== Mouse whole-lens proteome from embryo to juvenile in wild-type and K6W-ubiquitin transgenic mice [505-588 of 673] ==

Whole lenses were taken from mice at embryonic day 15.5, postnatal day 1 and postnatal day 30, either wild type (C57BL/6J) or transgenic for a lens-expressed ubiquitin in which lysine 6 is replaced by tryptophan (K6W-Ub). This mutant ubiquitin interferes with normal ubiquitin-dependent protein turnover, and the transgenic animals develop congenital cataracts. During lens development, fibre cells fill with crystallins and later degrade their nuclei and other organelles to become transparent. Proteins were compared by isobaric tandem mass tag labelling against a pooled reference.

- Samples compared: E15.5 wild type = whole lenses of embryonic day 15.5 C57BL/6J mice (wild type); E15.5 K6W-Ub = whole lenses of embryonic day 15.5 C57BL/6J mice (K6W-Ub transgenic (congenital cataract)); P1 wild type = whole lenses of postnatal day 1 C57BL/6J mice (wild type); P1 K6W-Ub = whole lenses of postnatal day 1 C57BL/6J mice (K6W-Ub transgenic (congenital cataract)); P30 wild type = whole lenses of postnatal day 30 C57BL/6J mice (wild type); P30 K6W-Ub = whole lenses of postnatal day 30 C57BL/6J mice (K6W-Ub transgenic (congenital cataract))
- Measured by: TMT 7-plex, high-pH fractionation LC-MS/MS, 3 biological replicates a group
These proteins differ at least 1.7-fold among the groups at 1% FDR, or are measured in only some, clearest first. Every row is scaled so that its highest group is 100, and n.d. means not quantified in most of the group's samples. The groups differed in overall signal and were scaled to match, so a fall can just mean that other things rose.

- Fen1 [P39749] | E15.5 wild type = 100, E15.5 K6W-Ub = 93, P1 wild type = 57, P1 K6W-Ub = 53, P30 wild type = 58, P30 K6W-Ub = 67
- Raly [Q64012] | E15.5 wild type = 82, E15.5 K6W-Ub = 100, P1 wild type = 57, P1 K6W-Ub = 85, P30 wild type = 51, P30 K6W-Ub = 54
- Atxn10 [P28658] | E15.5 wild type = 73, E15.5 K6W-Ub = 88, P1 wild type = 72, P1 K6W-Ub = 100, P30 wild type = 55, P30 K6W-Ub = 81
- Ssr1 [Q9CY50] | E15.5 wild type = 100, E15.5 K6W-Ub = 97, P1 wild type = 65, P1 K6W-Ub = 80, P30 wild type = 48, P30 K6W-Ub = 56
- Osbp [Q3B7Z2] | E15.5 wild type = 62, E15.5 K6W-Ub = 53, P1 wild type = 81, P1 K6W-Ub = 64, P30 wild type = 100, P30 K6W-Ub = 70
- Mlf2 [Q99KX1] | E15.5 wild type = 59, E15.5 K6W-Ub = 49, P1 wild type = 77, P1 K6W-Ub = 69, P30 wild type = 74, P30 K6W-Ub = 100
- Smarcb1 [Q9Z0H3] | E15.5 wild type = 90, E15.5 K6W-Ub = 100, P1 wild type = 66, P1 K6W-Ub = 69, P30 wild type = 52, P30 K6W-Ub = 55
- Psmb4 [P99026] | E15.5 wild type = 57, E15.5 K6W-Ub = 61, P1 wild type = 71, P1 K6W-Ub = 77, P30 wild type = 81, P30 K6W-Ub = 100
- Ssr3 [Q9DCF9] | E15.5 wild type = 94, E15.5 K6W-Ub = 100, P1 wild type = 74, P1 K6W-Ub = 88, P30 wild type = 51, P30 K6W-Ub = 63
- Prdx1/Prdx4 [P35700] | E15.5 wild type = 61, E15.5 K6W-Ub = 54, P1 wild type = 71, P1 K6W-Ub = 70, P30 wild type = 86, P30 K6W-Ub = 100
- Khdrbs1 [Q60749] | E15.5 wild type = 95, E15.5 K6W-Ub = 100, P1 wild type = 56, P1 K6W-Ub = 77, P30 wild type = 61, P30 K6W-Ub = 47
- Ykt6 [Q9CQW1] | E15.5 wild type = 61, E15.5 K6W-Ub = 54, P1 wild type = 82, P1 K6W-Ub = 86, P30 wild type = 92, P30 K6W-Ub = 100
- Atp5pd [Q9DCX2] | E15.5 wild type = 100, E15.5 K6W-Ub = 89, P1 wild type = 83, P1 K6W-Ub = 95, P30 wild type = 54, P30 K6W-Ub = 62
- Ythdf2/Ythdf3 [Q91YT7] | E15.5 wild type = 99, E15.5 K6W-Ub = 100, P1 wild type = 71, P1 K6W-Ub = 83, P30 wild type = 99, P30 K6W-Ub = 57
- Usp9x [P70398] | E15.5 wild type = 55, E15.5 K6W-Ub = 55, P1 wild type = 66, P1 K6W-Ub = 65, P30 wild type = 100, P30 K6W-Ub = 90
- Mkln1 [O89050] | E15.5 wild type = 90, E15.5 K6W-Ub = 100, P1 wild type = 72, P1 K6W-Ub = 86, P30 wild type = 49, P30 K6W-Ub = 60
- Rps15a [P62245] | E15.5 wild type = 89, E15.5 K6W-Ub = 100, P1 wild type = 90, P1 K6W-Ub = 73, P30 wild type = 62, P30 K6W-Ub = 55
- Psmb2 [Q9R1P3] | E15.5 wild type = 54, E15.5 K6W-Ub = 52, P1 wild type = 74, P1 K6W-Ub = 77, P30 wild type = 92, P30 K6W-Ub = 100
- Bud31 [Q6PGH1] | E15.5 wild type = 93, E15.5 K6W-Ub = 100, P1 wild type = 66, P1 K6W-Ub = 73, P30 wild type = 48, P30 K6W-Ub = 56
- Dad1 [P61804] | E15.5 wild type = 46, E15.5 K6W-Ub = 43, P1 wild type = 41, P1 K6W-Ub = 37, P30 wild type = 78, P30 K6W-Ub = 100
- Serbp1 [Q9CY58] | E15.5 wild type = 100, E15.5 K6W-Ub = 94, P1 wild type = 81, P1 K6W-Ub = 70, P30 wild type = 56, P30 K6W-Ub = 58
- Ddx17/Ddx5 [Q501J6] | E15.5 wild type = 79, E15.5 K6W-Ub = 100, P1 wild type = 63, P1 K6W-Ub = 66, P30 wild type = 57, P30 K6W-Ub = 52
- Acaa1a [Q921H8] | E15.5 wild type = 48, E15.5 K6W-Ub = 40, P1 wild type = 42, P1 K6W-Ub = 42, P30 wild type = 79, P30 K6W-Ub = 100
- Fundc2 [Q9D6K8] | E15.5 wild type = 47, E15.5 K6W-Ub = 50, P1 wild type = 62, P1 K6W-Ub = 53, P30 wild type = 100, P30 K6W-Ub = 63
- Sesn3 [Q9CYP7] | E15.5 wild type = 56, E15.5 K6W-Ub = 57, P1 wild type = 65, P1 K6W-Ub = 63, P30 wild type = 91, P30 K6W-Ub = 100
- Fau [P62862] | E15.5 wild type = 82, E15.5 K6W-Ub = 72, P1 wild type = 100, P1 K6W-Ub = 60, P30 wild type = 56, P30 K6W-Ub = 47
- Lamb1 [P02469] | E15.5 wild type = 93, E15.5 K6W-Ub = 100, P1 wild type = 57, P1 K6W-Ub = 66, P30 wild type = 56, P30 K6W-Ub = 61
- Aarsd1 [Q3THG9] | E15.5 wild type = 100, E15.5 K6W-Ub = 85, P1 wild type = 89, P1 K6W-Ub = 65, P30 wild type = 56, P30 K6W-Ub = 59
- Flot1 [O08917] | E15.5 wild type = 53, E15.5 K6W-Ub = 58, P1 wild type = 57, P1 K6W-Ub = 58, P30 wild type = 79, P30 K6W-Ub = 100
- Tmem109 [Q3UBX0] | E15.5 wild type = 100, E15.5 K6W-Ub = 91, P1 wild type = 61, P1 K6W-Ub = 71, P30 wild type = 53, P30 K6W-Ub = 63
- Znrd2 [P56873] | E15.5 wild type = 55, E15.5 K6W-Ub = 47, P1 wild type = 69, P1 K6W-Ub = 51, P30 wild type = 100, P30 K6W-Ub = 79
- Prrc2c [Q3TLH4] | E15.5 wild type = 100, E15.5 K6W-Ub = 100, P1 wild type = 65, P1 K6W-Ub = 70, P30 wild type = 62, P30 K6W-Ub = 52
- Sntb2/Sntb1/Snta1 [Q61235] | E15.5 wild type = 49, E15.5 K6W-Ub = 52, P1 wild type = 78, P1 K6W-Ub = 67, P30 wild type = 51, P30 K6W-Ub = 100
- Rps14 [P62264] | E15.5 wild type = 93, E15.5 K6W-Ub = 100, P1 wild type = 99, P1 K6W-Ub = 78, P30 wild type = 73, P30 K6W-Ub = 57
- Cs [Q9CZU6] | E15.5 wild type = 100, E15.5 K6W-Ub = 99, P1 wild type = 75, P1 K6W-Ub = 81, P30 wild type = 55, P30 K6W-Ub = 58
- Khsrp/Fubp1 [Q3U0V1] | E15.5 wild type = 92, E15.5 K6W-Ub = 100, P1 wild type = 62, P1 K6W-Ub = 67, P30 wild type = 55, P30 K6W-Ub = 66
- Pip5kl1 [Q6U7H8] | E15.5 wild type = 54, E15.5 K6W-Ub = 60, P1 wild type = 86, P1 K6W-Ub = 83, P30 wild type = 100, P30 K6W-Ub = 93
- Irgq [Q8VIM9] | E15.5 wild type = 57, E15.5 K6W-Ub = 52, P1 wild type = 67, P1 K6W-Ub = 66, P30 wild type = 100, P30 K6W-Ub = 89
- Cars1 [Q9ER72] | E15.5 wild type = 67, E15.5 K6W-Ub = 56, P1 wild type = 100, P1 K6W-Ub = 81, P30 wild type = 92, P30 K6W-Ub = 77
- Ppp1r10 [Q80W00] | E15.5 wild type = 84, E15.5 K6W-Ub = 100, P1 wild type = 59, P1 K6W-Ub = 67, P30 wild type = 57, P30 K6W-Ub = 58
- Ipo5 [Q8BKC5] | E15.5 wild type = 61, E15.5 K6W-Ub = 51, P1 wild type = 100, P1 K6W-Ub = 97, P30 wild type = 81, P30 K6W-Ub = 75
- Slc3a2 [P10852] | E15.5 wild type = 96, E15.5 K6W-Ub = 92, P1 wild type = 100, P1 K6W-Ub = 99, P30 wild type = 57, P30 K6W-Ub = 54
- Kng1 [O08677] | E15.5 wild type = 60, E15.5 K6W-Ub = 91, P1 wild type = 72, P1 K6W-Ub = 100, P30 wild type = 45, P30 K6W-Ub = 52
- Memo1 [Q91VH6] | E15.5 wild type = 55, E15.5 K6W-Ub = 54, P1 wild type = 72, P1 K6W-Ub = 63, P30 wild type = 97, P30 K6W-Ub = 100
- Strn4/Strn3/Strn [P58404] | E15.5 wild type = 84, E15.5 K6W-Ub = 100, P1 wild type = 62, P1 K6W-Ub = 80, P30 wild type = 55, P30 K6W-Ub = 60
- Rplp1 [P47955] | E15.5 wild type = 100, E15.5 K6W-Ub = 79, P1 wild type = 86, P1 K6W-Ub = 74, P30 wild type = 52, P30 K6W-Ub = 51
- Snx18 [Q91ZR2] | E15.5 wild type = 72, E15.5 K6W-Ub = 55, P1 wild type = 100, P1 K6W-Ub = 53, P30 wild type = 82, P30 K6W-Ub = 61
- Rps7 [P62082] | E15.5 wild type = 100, E15.5 K6W-Ub = 99, P1 wild type = 83, P1 K6W-Ub = 80, P30 wild type = 74, P30 K6W-Ub = 53
- Dbnl [Q62418] | E15.5 wild type = 70, E15.5 K6W-Ub = 55, P1 wild type = 100, P1 K6W-Ub = 67, P30 wild type = 93, P30 K6W-Ub = 88
- Psma2 [P49722] | E15.5 wild type = 64, E15.5 K6W-Ub = 53, P1 wild type = 88, P1 K6W-Ub = 91, P30 wild type = 90, P30 K6W-Ub = 100
- Sdhb [Q9CQA3] | E15.5 wild type = 100, E15.5 K6W-Ub = 98, P1 wild type = 74, P1 K6W-Ub = 90, P30 wild type = 46, P30 K6W-Ub = 49
- Pfn1 [P62962] | E15.5 wild type = 55, E15.5 K6W-Ub = 52, P1 wild type = 80, P1 K6W-Ub = 74, P30 wild type = 89, P30 K6W-Ub = 100
- Qrich1 [Q3UA37] | E15.5 wild type = 100, E15.5 K6W-Ub = 97, P1 wild type = 71, P1 K6W-Ub = 63, P30 wild type = 65, P30 K6W-Ub = 57
- Dctpp1 [Q9QY93] | E15.5 wild type = 65, E15.5 K6W-Ub = 56, P1 wild type = 64, P1 K6W-Ub = 64, P30 wild type = 100, P30 K6W-Ub = 79
- Rbm14 [Q8C2Q3] | E15.5 wild type = 98, E15.5 K6W-Ub = 100, P1 wild type = 66, P1 K6W-Ub = 73, P30 wild type = 61, P30 K6W-Ub = 57
- Clpp [O88696] | E15.5 wild type = 64, E15.5 K6W-Ub = 61, P1 wild type = 58, P1 K6W-Ub = 52, P30 wild type = 100, P30 K6W-Ub = 57
- Dhdh [Q9DBB8] | E15.5 wild type = 62, E15.5 K6W-Ub = 56, P1 wild type = 77, P1 K6W-Ub = 86, P30 wild type = 93, P30 K6W-Ub = 100
- Rpl27a [P14115] | E15.5 wild type = 92, E15.5 K6W-Ub = 92, P1 wild type = 100, P1 K6W-Ub = 63, P30 wild type = 88, P30 K6W-Ub = 51
- Sec61b [Q9CQS8] | E15.5 wild type = 100, E15.5 K6W-Ub = 89, P1 wild type = 64, P1 K6W-Ub = 75, P30 wild type = 45, P30 K6W-Ub = 45
- Fsd1l [Q8BYN5] | E15.5 wild type = 91, E15.5 K6W-Ub = 100, P1 wild type = 74, P1 K6W-Ub = 86, P30 wild type = 48, P30 K6W-Ub = 68
- Arl2 [Q9D0J4] | E15.5 wild type = 52, E15.5 K6W-Ub = 55, P1 wild type = 81, P1 K6W-Ub = 72, P30 wild type = 100, P30 K6W-Ub = 84
- Washc5 [Q8C2E7] | E15.5 wild type = 59, E15.5 K6W-Ub = 57, P1 wild type = 73, P1 K6W-Ub = 61, P30 wild type = 100, P30 K6W-Ub = 74
- Fech [P22315] | E15.5 wild type = 100, E15.5 K6W-Ub = 90, P1 wild type = 53, P1 K6W-Ub = 63, P30 wild type = 44, P30 K6W-Ub = 52
- Zw10 [O54692] | E15.5 wild type = 60, E15.5 K6W-Ub = 61, P1 wild type = 52, P1 K6W-Ub = 48, P30 wild type = 100, P30 K6W-Ub = 54
- Rps11 [P62281] | E15.5 wild type = 95, E15.5 K6W-Ub = 100, P1 wild type = 82, P1 K6W-Ub = 74, P30 wild type = 62, P30 K6W-Ub = 53
- Lman2 [Q9DBH5] | E15.5 wild type = 100, E15.5 K6W-Ub = 100, P1 wild type = 86, P1 K6W-Ub = 87, P30 wild type = 57, P30 K6W-Ub = 75
- Igfbp7 [Q61581] | E15.5 wild type = 62, E15.5 K6W-Ub = 53, P1 wild type = 55, P1 K6W-Ub = 68, P30 wild type = 81, P30 K6W-Ub = 100
- Apoa1 [Q00623] | E15.5 wild type = 67, E15.5 K6W-Ub = 100, P1 wild type = 43, P1 K6W-Ub = 54, P30 wild type = 52, P30 K6W-Ub = 46
- Pon2 [Q62086] | E15.5 wild type = 76, E15.5 K6W-Ub = 68, P1 wild type = 100, P1 K6W-Ub = 85, P30 wild type = 48, P30 K6W-Ub = 64
- Echs1 [Q8BH95] | E15.5 wild type = 95, E15.5 K6W-Ub = 100, P1 wild type = 75, P1 K6W-Ub = 89, P30 wild type = 56, P30 K6W-Ub = 60
- Acot2 [Q9QYR9] | E15.5 wild type = 46, E15.5 K6W-Ub = 47, P1 wild type = 63, P1 K6W-Ub = 61, P30 wild type = 100, P30 K6W-Ub = 76
- Letm1 [Q9Z2I0] | E15.5 wild type = 100, E15.5 K6W-Ub = 88, P1 wild type = 91, P1 K6W-Ub = 77, P30 wild type = 76, P30 K6W-Ub = 56
- Snu13 [Q9D0T1] | E15.5 wild type = 99, E15.5 K6W-Ub = 100, P1 wild type = 73, P1 K6W-Ub = 89, P30 wild type = 55, P30 K6W-Ub = 63
- Psmb6 [Q60692] | E15.5 wild type = 62, E15.5 K6W-Ub = 56, P1 wild type = 75, P1 K6W-Ub = 79, P30 wild type = 100, P30 K6W-Ub = 95
- Pabpn1 [Q8CCS6] | E15.5 wild type = 100, E15.5 K6W-Ub = 97, P1 wild type = 77, P1 K6W-Ub = 78, P30 wild type = 59, P30 K6W-Ub = 50
- Arglu1 [Q3UL36] | E15.5 wild type = 80, E15.5 K6W-Ub = 100, P1 wild type = 54, P1 K6W-Ub = 56, P30 wild type = 55, P30 K6W-Ub = 56
- Enoph1 [Q8BGB7] | E15.5 wild type = 52, E15.5 K6W-Ub = 50, P1 wild type = 57, P1 K6W-Ub = 56, P30 wild type = 100, P30 K6W-Ub = 82
- Rpl13 [P47963] | E15.5 wild type = 95, E15.5 K6W-Ub = 97, P1 wild type = 100, P1 K6W-Ub = 73, P30 wild type = 84, P30 K6W-Ub = 52
- Hnrnpl [Q8R081] | E15.5 wild type = 78, E15.5 K6W-Ub = 100, P1 wild type = 74, P1 K6W-Ub = 97, P30 wild type = 52, P30 K6W-Ub = 69
- Gpc6 [Q9R087] | E15.5 wild type = 58, E15.5 K6W-Ub = 58, P1 wild type = 53, P1 K6W-Ub = 59, P30 wild type = 100, P30 K6W-Ub = 76
- Pgp [Q8CHP8] | E15.5 wild type = 56, E15.5 K6W-Ub = 53, P1 wild type = 64, P1 K6W-Ub = 65, P30 wild type = 100, P30 K6W-Ub = 76
- Gid8 [Q9D7M1] | E15.5 wild type = 100, E15.5 K6W-Ub = 80, P1 wild type = 55, P1 K6W-Ub = 67, P30 wild type = 55, P30 K6W-Ub = 64
- Cetn2 [Q9R1K9] | E15.5 wild type = 100, E15.5 K6W-Ub = 89, P1 wild type = 54, P1 K6W-Ub = 69, P30 wild type = 61, P30 K6W-Ub = 59
- Blvrb [Q923D2] | E15.5 wild type = 75, E15.5 K6W-Ub = 100, P1 wild type = 50, P1 K6W-Ub = 54, P30 wild type = 73, P30 K6W-Ub = 75